**Amino acids, glucose and lactate in the perfusate of human brain-death donor kidneys during normothermic perfusion**

Human kidneys donated after brain death but declined for transplantation were cold-stored, flushed, and then perfused ex situ at body temperature with a red blood cell-based perfusate for four hours. Perfusate was sampled before the kidney was connected, every 15 minutes during the first hour and hourly after that. Glucose, lactate and amino acids were measured by targeted HILIC LC-MS, so the time course shows what accumulates in or disappears from the circulating fluid.

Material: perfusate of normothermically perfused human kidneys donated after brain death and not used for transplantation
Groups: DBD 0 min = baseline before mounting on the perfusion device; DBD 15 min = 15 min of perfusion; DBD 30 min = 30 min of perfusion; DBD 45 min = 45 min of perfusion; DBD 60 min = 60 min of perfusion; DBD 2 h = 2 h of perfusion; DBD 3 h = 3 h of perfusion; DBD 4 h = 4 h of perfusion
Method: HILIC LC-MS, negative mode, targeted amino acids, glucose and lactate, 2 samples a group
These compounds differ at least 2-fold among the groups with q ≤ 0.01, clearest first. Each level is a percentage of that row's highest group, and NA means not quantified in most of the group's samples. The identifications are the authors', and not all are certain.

metabolite,DBD 0 min,DBD 15 min,DBD 30 min,DBD 45 min,DBD 60 min,DBD 2 h,DBD 3 h,DBD 4 h
Methionine,<1,13,25,35,41,67,84,100
Serine,1,9,16,21,27,58,80,100
Alanine,3,26,43,53,60,83,91,100
Tyrosine,3,11,19,26,31,58,79,100
Tryptophan,5,18,30,38,44,68,85,100
Threonine,3,16,29,37,43,65,87,100
Asparagine,2,18,32,44,51,78,89,100
Phenylalanine,14,38,62,76,79,94,96,100
Glycine,21,89,100,95,86,73,73,78
Glutamic acid,23,94,100,89,82,64,68,75

Methionine, serine, alanine, tyrosine, tryptophan, threonine and asparagine rise steadily and peak at 4 h, consistent with continuous net release from the warm kidney. Glycine and glutamate instead peak at 30 min and then fall to roughly three-quarters of that level. The perfusate contains red blood cells, which can also exchange amino acids, so not every change need come from kidney tissue.